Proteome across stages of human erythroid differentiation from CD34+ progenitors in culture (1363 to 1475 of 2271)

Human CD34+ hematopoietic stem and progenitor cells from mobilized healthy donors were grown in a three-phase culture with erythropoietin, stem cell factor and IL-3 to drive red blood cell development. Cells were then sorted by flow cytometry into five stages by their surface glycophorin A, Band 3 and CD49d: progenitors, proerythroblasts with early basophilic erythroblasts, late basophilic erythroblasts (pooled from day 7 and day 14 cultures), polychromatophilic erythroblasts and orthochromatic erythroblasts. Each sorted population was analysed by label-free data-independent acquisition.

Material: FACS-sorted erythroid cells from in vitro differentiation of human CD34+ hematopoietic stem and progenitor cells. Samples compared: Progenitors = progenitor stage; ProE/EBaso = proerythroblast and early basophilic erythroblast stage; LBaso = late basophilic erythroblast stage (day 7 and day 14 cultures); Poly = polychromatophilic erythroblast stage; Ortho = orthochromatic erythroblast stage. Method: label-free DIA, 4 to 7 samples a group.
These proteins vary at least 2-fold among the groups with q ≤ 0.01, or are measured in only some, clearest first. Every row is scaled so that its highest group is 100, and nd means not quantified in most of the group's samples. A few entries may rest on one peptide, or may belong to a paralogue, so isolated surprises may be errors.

Proteasome subunit beta type-10 (PSMB10) [P40306]: Progenitors = 100, ProE/EBaso = 52, LBaso = 45, Poly = 36, Ortho = 36; Transcription initiation factor IIB (GTF2B) [Q00403]: Progenitors = 47, ProE/EBaso = 50, LBaso = 52, Poly = 59, Ortho = 100; Sphingosine-1-phosphate phosphatase 1 (SGPP1) [Q9BX95]: Progenitors = 91, ProE/EBaso = 100, LBaso = 87, Poly = 56, Ortho = 39; SIN3-HDAC complex-associated factor (SINHCAF) [Q9NP50]: Progenitors = 16, ProE/EBaso = 8, LBaso = 100, Poly = nd, Ortho = nd; Cysteine and glycine-rich protein 1 (CSRP1) [P21291]: Progenitors = 100, ProE/EBaso = 98, LBaso = 75, Poly = 57, Ortho = 47; Midasin (MDN1) [Q9NU22]: Progenitors = 66, ProE/EBaso = 88, LBaso = 100, Poly = 87, Ortho = 48; Centromere-associated protein E (CENPE) [Q02224]: Progenitors = 31, ProE/EBaso = 50, LBaso = 70, Poly = 100, Ortho = 34; Sialate O-acetylesterase (SIAE) [Q9HAT2]: Progenitors = 97, ProE/EBaso = 73, LBaso = 46, Poly = 31, Ortho = 100; tRNA-dihydrouridine(47) synthase [NAD(P)(+)]-like (DUS3L) [Q96G46]: Progenitors = 100, ProE/EBaso = 92, LBaso = 77, Poly = 54, Ortho = 37; AT-rich interactive domain-containing protein 4A (ARID4A) [P29374]: Progenitors = 37, ProE/EBaso = 38, LBaso = 48, Poly = 78, Ortho = 100; Tubulin beta-6 chain (TUBB6) [Q9BUF5]: Progenitors = 46, ProE/EBaso = 69, LBaso = 81, Poly = 100, Ortho = 79; Myeloid differentiation primary response protein MyD88 (MYD88) [Q99836]: Progenitors = 100, ProE/EBaso = 79, LBaso = 71, Poly = 48, Ortho = 38; Zinc finger protein 888 (ZNF888) [P0CJ79]: Progenitors = 33, ProE/EBaso = 60, LBaso = 72, Poly = 100, Ortho = 27; Phosphatidylinositol 5-phosphate 4-kinase type-2 beta (PIP4K2B) [P78356]: Progenitors = 100, ProE/EBaso = 57, LBaso = 46, Poly = 38, Ortho = 22; E3 ubiquitin-protein ligase RNF123 (RNF123) [Q5XPI4]: Progenitors = 23, ProE/EBaso = 19, LBaso = 41, Poly = 80, Ortho = 100.
Bifunctional 3'-phosphoadenosine 5'-phosphosulfate synthase 2 (PAPSS2) [O95340]: Progenitors = 100, ProE/EBaso = 49, LBaso = 32, Poly = nd, Ortho = nd; Sulfiredoxin-1 (SRXN1) [Q9BYN0]: Progenitors = 42, ProE/EBaso = 48, LBaso = 55, Poly = 62, Ortho = 100; Endoplasmic reticulum mannosyl-oligosaccharide 1,2-alpha-mannosidase (MAN1B1) [Q9UKM7]: Progenitors = 100, ProE/EBaso = 94, LBaso = 47, Poly = 43, Ortho = 29; Arf-GAP with Rho-GAP domain, ANK repeat and PH domain-containing protein 1 (ARAP1) [Q96P48]: Progenitors = 100, ProE/EBaso = 44, LBaso = 40, Poly = 28, Ortho = 41; Small ribosomal subunit protein bS1m (MRPS28) [Q9Y2Q9]: Progenitors = 93, ProE/EBaso = 100, LBaso = 86, Poly = 62, Ortho = 44; Forkhead box protein O4 (FOXO4) [P98177]: Progenitors = nd, ProE/EBaso = 26, LBaso = 22, Poly = 37, Ortho = 100; DNA mismatch repair protein Mlh1 (MLH1) [P40692]: Progenitors = 90, ProE/EBaso = 100, LBaso = 99, Poly = 83, Ortho = 40; Small ribosomal subunit protein uS7m (MRPS7) [Q9Y2R9]: Progenitors = 100, ProE/EBaso = 99, LBaso = 87, Poly = 61, Ortho = 43; Integrator complex assembly factor BRAT1 (BRAT1) [Q6PJG6]: Progenitors = 79, ProE/EBaso = 59, LBaso = 45, Poly = 23, Ortho = 100; Stromal cell-derived factor 2-like protein 1 (SDF2L1) [Q9HCN8]: Progenitors = 100, ProE/EBaso = 75, LBaso = 65, Poly = 53, Ortho = 48; Uncharacterized protein C1orf198 (C1orf198) [Q9H425]: Progenitors = 36, ProE/EBaso = 92, LBaso = 100, Poly = 80, Ortho = 52; N-acetylglucosamine-1-phosphodiester alpha-N-acetylglucosaminidase (NAGPA) [Q9UK23]: Progenitors = 100, ProE/EBaso = 85, LBaso = 77, Poly = 57, Ortho = 32; Tyrosine-protein kinase CSK (CSK) [P41240]: Progenitors = 100, ProE/EBaso = 66, LBaso = 61, Poly = 48, Ortho = 47; Sodium-dependent multivitamin transporter (SLC5A6) [Q9Y289]: Progenitors = 100, ProE/EBaso = 83, LBaso = 53, Poly = 35, Ortho = nd; Ubiquitin carboxyl-terminal hydrolase 25 (USP25) [Q9UHP3]: Progenitors = 42, ProE/EBaso = 59, LBaso = 68, Poly = 86, Ortho = 100.
Thioredoxin-interacting protein (TXNIP) [Q9H3M7]: Progenitors = 31, ProE/EBaso = 35, LBaso = 56, Poly = 58, Ortho = 100; Procathepsin L (CTSL) [P07711]: Progenitors = 44, ProE/EBaso = 58, LBaso = 73, Poly = 93, Ortho = 100; Calcyclin-binding protein (CACYBP) [Q9HB71]: Progenitors = 95, ProE/EBaso = 100, LBaso = 92, Poly = 72, Ortho = 45; Peroxisomal trans-2-enoyl-CoA reductase (PECR) [Q9BY49]: Progenitors = 22, ProE/EBaso = 32, LBaso = 40, Poly = 100, Ortho = nd; Zinc finger protein 770 (ZNF770) [Q6IQ21]: Progenitors = 100, ProE/EBaso = 62, LBaso = 58, Poly = 28, Ortho = nd; Testis-expressed protein 2 (TEX2) [Q8IWB9]: Progenitors = 44, ProE/EBaso = 65, LBaso = 70, Poly = 79, Ortho = 100; Probable ATP-dependent RNA helicase DDX5 (DDX5) [P17844]: Progenitors = 98, ProE/EBaso = 100, LBaso = 86, Poly = 73, Ortho = 45; Bridging integrator 3 (BIN3) [Q9NQY0]: Progenitors = 36, ProE/EBaso = 50, LBaso = 56, Poly = 57, Ortho = 100; Protein Jumonji (JARID2) [Q92833]: Progenitors = 96, ProE/EBaso = 100, LBaso = 76, Poly = 38, Ortho = 34; 2-oxoglutarate dehydrogenase complex component E1 (OGDH) [Q02218]: Progenitors = 54, ProE/EBaso = 48, LBaso = 50, Poly = 62, Ortho = 100; Auxilin (DNAJC6) [O75061]: Progenitors = 43, ProE/EBaso = 50, LBaso = 59, Poly = 72, Ortho = 100; Ferroptosis suppressor protein 1 (AIFM2) [Q9BRQ8]: Progenitors = 31, ProE/EBaso = 48, LBaso = 62, Poly = 85, Ortho = 100; Heterogeneous nuclear ribonucleoprotein A0 (HNRNPA0) [Q13151]: Progenitors = 100, ProE/EBaso = 89, LBaso = 79, Poly = 74, Ortho = 49; Adenosine deaminase (ADA) [P00813]: Progenitors = 34, ProE/EBaso = 61, LBaso = 64, Poly = 100, Ortho = 81; Thyroid receptor-interacting protein 6 (TRIP6) [Q15654]: Progenitors = 73, ProE/EBaso = 100, LBaso = 75, Poly = 27, Ortho = nd.
Rab GTPase-activating protein 1 (RABGAP1) [Q9Y3P9]: Progenitors = 50, ProE/EBaso = 52, LBaso = 61, Poly = 78, Ortho = 100; Glutathione S-transferase P (GSTP1) [P09211]: Progenitors = 100, ProE/EBaso = 48, LBaso = 41, Poly = 36, Ortho = 41; UAP56-interacting factor (FYTTD1) [Q96QD9]: Progenitors = 31, ProE/EBaso = 32, LBaso = 38, Poly = 48, Ortho = 100; U3 small nucleolar ribonucleoprotein protein IMP4 (IMP4) [Q96G21]: Progenitors = 96, ProE/EBaso = 100, LBaso = 83, Poly = 56, Ortho = 35; Microsomal glutathione S-transferase 1 (MGST1) [P10620]: Progenitors = 100, ProE/EBaso = 64, LBaso = 43, Poly = 26, Ortho = 40; Tetraspanin-14 (TSPAN14) [Q8NG11]: Progenitors = 62, ProE/EBaso = 100, LBaso = 86, Poly = 59, Ortho = 34; Centromere protein L (CENPL) [Q8N0S6]: Progenitors = 45, ProE/EBaso = 41, LBaso = 47, Poly = 79, Ortho = 100; Acyl-CoA-binding protein (DBI) [P07108]: Progenitors = 100, ProE/EBaso = 62, LBaso = 52, Poly = 37, Ortho = 37; Apolipoprotein L1 (APOL1) [O14791]: Progenitors = 28, ProE/EBaso = 44, LBaso = 42, Poly = 42, Ortho = 100; Phospholysine phosphohistidine inorganic pyrophosphate phosphatase (LHPP) [Q9H008]: Progenitors = 45, ProE/EBaso = 51, LBaso = 57, Poly = 78, Ortho = 100; Galectin-3-binding protein (LGALS3BP) [Q08380]: Progenitors = 100, ProE/EBaso = 46, LBaso = 28, Poly = nd, Ortho = nd; Testis-specific Y-encoded-like protein 5 (TSPYL5) [Q86VY4]: Progenitors = 100, ProE/EBaso = 47, LBaso = 20, Poly = nd, Ortho = nd; Mitogen-activated protein kinase 7 (MAPK7) [Q13164]: Progenitors = 37, ProE/EBaso = 32, LBaso = 41, Poly = 54, Ortho = 100; Leucyl-cystinyl aminopeptidase (LNPEP) [Q9UIQ6]: Progenitors = 100, ProE/EBaso = 65, LBaso = 62, Poly = 48, Ortho = 43; V-type proton ATPase subunit G 1 (ATP6V1G1) [O75348]: Progenitors = 47, ProE/EBaso = 61, LBaso = 63, Poly = 72, Ortho = 100.
CYFIP-related Rac1 interactor B (CYRIB) [Q9NUQ9]: Progenitors = 100, ProE/EBaso = 67, LBaso = 57, Poly = 53, Ortho = 49; RNA ligase 1 (RLIG1) [Q8N999]: Progenitors = 97, ProE/EBaso = 100, LBaso = 88, Poly = 62, Ortho = 29; Nuclear body protein SP140-like protein (SP140L) [Q9H930]: Progenitors = 14, ProE/EBaso = 21, LBaso = 29, Poly = 100, Ortho = 90; Proline-serine-threonine phosphatase-interacting protein 2 (PSTPIP2) [Q9H939]: Progenitors = 100, ProE/EBaso = 69, LBaso = 68, Poly = 67, Ortho = 50; Transmembrane protein 59 (TMEM59) [Q9BXS4]: Progenitors = 64, ProE/EBaso = 100, LBaso = 82, Poly = 38, Ortho = 29; Enoyl-[acyl-carrier-protein] reductase, mitochondrial (MECR) [Q9BV79]: Progenitors = 47, ProE/EBaso = 62, LBaso = 67, Poly = 77, Ortho = 100; NADH dehydrogenase [ubiquinone] 1 alpha subcomplex assembly factor 4 (NDUFAF4) [Q9P032]: Progenitors = 100, ProE/EBaso = 83, LBaso = 79, Poly = 80, Ortho = 34; Nuclear receptor-binding protein (NRBP1) [Q9UHY1]: Progenitors = 49, ProE/EBaso = 54, LBaso = 61, Poly = 67, Ortho = 100; Sorting nexin-17 (SNX17) [Q15036]: Progenitors = 60, ProE/EBaso = 42, LBaso = 38, Poly = 51, Ortho = 100; Phosphoglucomutase-like protein 5 (PGM5) [Q15124]: Progenitors = 44, ProE/EBaso = 73, LBaso = 91, Poly = 100, Ortho = 100; Pre-rRNA-processing protein TSR1 homolog (TSR1) [Q2NL82]: Progenitors = 93, ProE/EBaso = 100, LBaso = 95, Poly = 69, Ortho = 50; DNA (cytosine-5)-methyltransferase 1 (DNMT1) [P26358]: Progenitors = 100, ProE/EBaso = 94, LBaso = 96, Poly = 85, Ortho = 50; Ubiquitin-like protein ISG15 (ISG15) [P05161]: Progenitors = 90, ProE/EBaso = 83, LBaso = 100, Poly = 34, Ortho = 44; ADP-sugar pyrophosphatase (NUDT5) [Q9UKK9]: Progenitors = 100, ProE/EBaso = 70, LBaso = 67, Poly = 60, Ortho = 49; HLA class I histocompatibility antigen, alpha chain E (HLA-E) [P13747]: Progenitors = 100, ProE/EBaso = 41, LBaso = 27, Poly = nd, Ortho = nd.
Acyl-protein thioesterase 1 (LYPLA1) [O75608]: Progenitors = 100, ProE/EBaso = 60, LBaso = 49, Poly = 42, Ortho = 53; Serine/threonine-protein kinase ULK3 (ULK3) [Q6PHR2]: Progenitors = 26, ProE/EBaso = 18, LBaso = 24, Poly = 36, Ortho = 100; Sorting nexin-29 (SNX29) [Q8TEQ0]: Progenitors = 14, ProE/EBaso = 15, LBaso = 27, Poly = 100, Ortho = nd; tRNA wybutosine-synthesizing protein 3 homolog (TYW3) [Q6IPR3]: Progenitors = 83, ProE/EBaso = 94, LBaso = 100, Poly = 65, Ortho = 40; Structural maintenance of chromosomes protein 4 (SMC4) [Q9NTJ3]: Progenitors = 46, ProE/EBaso = 55, LBaso = 73, Poly = 100, Ortho = 97; Inactive phospholipase C-like protein 2 (PLCL2) [Q9UPR0]: Progenitors = 24, ProE/EBaso = nd, LBaso = nd, Poly = nd, Ortho = 100; Serine/threonine-protein kinase ULK1 (ULK1) [O75385]: Progenitors = nd, ProE/EBaso = nd, LBaso = 21, Poly = nd, Ortho = 100; Very-long-chain (3R)-3-hydroxyacyl-CoA dehydratase 2 (HACD2) [Q6Y1H2]: Progenitors = 44, ProE/EBaso = 47, LBaso = 55, Poly = 75, Ortho = 100; DNA polymerase subunit gamma-1 (POLG) [P54098]: Progenitors = 96, ProE/EBaso = 100, LBaso = 85, Poly = 66, Ortho = 31; Kinetochore protein Spc25 (SPC25) [Q9HBM1]: Progenitors = 49, ProE/EBaso = 63, LBaso = 72, Poly = 100, Ortho = 93; Nuclear factor 1 X-type (NFIX) [Q14938]: Progenitors = 38, ProE/EBaso = 70, LBaso = 72, Poly = 100, Ortho = 73; Zinc finger protein 768 (ZNF768) [Q9H5H4]: Progenitors = 100, ProE/EBaso = 65, LBaso = 57, Poly = 19, Ortho = nd; 1-acyl-sn-glycerol-3-phosphate acyltransferase alpha (AGPAT1) [Q99943]: Progenitors = 67, ProE/EBaso = 100, LBaso = 86, Poly = 64, Ortho = 16; Centrosomal protein CCDC61 (CCDC61) [Q9Y6R9]: Progenitors = 86, ProE/EBaso = 100, LBaso = 82, Poly = 58, Ortho = 43; Anaphase-promoting complex subunit CDC26 (CDC26) [Q8NHZ8]: Progenitors = 43, ProE/EBaso = 53, LBaso = 53, Poly = 65, Ortho = 100.
Methylcrotonoyl-CoA carboxylase beta chain, mitochondrial (MCCC2) [Q9HCC0]: Progenitors = 100, ProE/EBaso = 82, LBaso = 63, Poly = 54, Ortho = 47; Interferon regulatory factor 2-binding protein 2 (IRF2BP2) [Q7Z5L9]: Progenitors = 88, ProE/EBaso = 100, LBaso = 75, Poly = 59, Ortho = 38; Actin, cytoplasmic 1 (ACTB/ACTG1) [P60709]: Progenitors = 100, ProE/EBaso = 48, LBaso = 49, Poly = 58, Ortho = 75; COX assembly mitochondrial protein 2 homolog (CMC2) [Q9NRP2]: Progenitors = 47, ProE/EBaso = 56, LBaso = 59, Poly = 84, Ortho = 100; Ethanolamine kinase 1 (ETNK1) [Q9HBU6]: Progenitors = 100, ProE/EBaso = 92, LBaso = 50, Poly = 26, Ortho = nd; Bis(monoacylglycero)phosphate synthase CLN5 (CLN5) [O75503]: Progenitors = 100, ProE/EBaso = 62, LBaso = 57, Poly = 71, Ortho = 19; DnaJ homolog subfamily C member 17 (DNAJC17) [Q9NVM6]: Progenitors = 97, ProE/EBaso = 100, LBaso = 91, Poly = 83, Ortho = 46; General transcription factor IIH subunit 3 (GTF2H3) [Q13889]: Progenitors = 82, ProE/EBaso = 96, LBaso = 100, Poly = 62, Ortho = 32; NADH-cytochrome b5 reductase 1 (CYB5R1) [Q9UHQ9]: Progenitors = 36, ProE/EBaso = 34, LBaso = 56, Poly = 67, Ortho = 100; Glucose-6-phosphatase 3 (G6PC3) [Q9BUM1]: Progenitors = 100, ProE/EBaso = 56, LBaso = 42, Poly = 52, Ortho = nd; Probable inactive tRNA-specific adenosine deaminase-like protein 3 (ADAT3) [Q96EY9]: Progenitors = 100, ProE/EBaso = 44, LBaso = 41, Poly = 34, Ortho = 33; Structural maintenance of chromosomes flexible hinge domain-containing protein 1 (SMCHD1) [A6NHR9]: Progenitors = 45, ProE/EBaso = 47, LBaso = 58, Poly = 84, Ortho = 100; Protein MEMO1 (MEMO1) [Q9Y316]: Progenitors = 100, ProE/EBaso = 99, LBaso = 82, Poly = 62, Ortho = 44; Erythropoietin receptor (EPOR) [P19235]: Progenitors = 42, ProE/EBaso = 100, LBaso = 89, Poly = 61, Ortho = 29; UV radiation resistance-associated gene protein (UVRAG) [Q9P2Y5]: Progenitors = 33, ProE/EBaso = 31, LBaso = 37, Poly = 63, Ortho = 100.
Mitochondrial mRNA pseudouridine synthase RPUSD3 (RPUSD3) [Q6P087]: Progenitors = 100, ProE/EBaso = 86, LBaso = 66, Poly = 37, Ortho = nd; Glutathione peroxidase 1 (GPX1) [P07203]: Progenitors = 100, ProE/EBaso = 49, LBaso = 46, Poly = 48, Ortho = 73; Complement C4-B (C4B) [P0C0L5]: Progenitors = 18, ProE/EBaso = 28, LBaso = 42, Poly = 33, Ortho = 100; Procollagen-lysine,2-oxoglutarate 5-dioxygenase 1 (PLOD1) [Q02809]: Progenitors = 78, ProE/EBaso = 100, LBaso = 76, Poly = 62, Ortho = 33; E3 ubiquitin-protein ligase TRIP12 (TRIP12) [Q14669]: Progenitors = 46, ProE/EBaso = 55, LBaso = 60, Poly = 77, Ortho = 100; rRNA methyltransferase 1, mitochondrial (MRM1) [Q6IN84]: Progenitors = 100, ProE/EBaso = 93, LBaso = 81, Poly = 44, Ortho = 43; Calcium load-activated calcium channel (TMCO1) [Q9UM00]: Progenitors = 51, ProE/EBaso = 43, LBaso = 51, Poly = 92, Ortho = 100; PDZ and LIM domain protein 5 (PDLIM5) [Q96HC4]: Progenitors = 100, ProE/EBaso = 69, LBaso = 58, Poly = 45, Ortho = 51.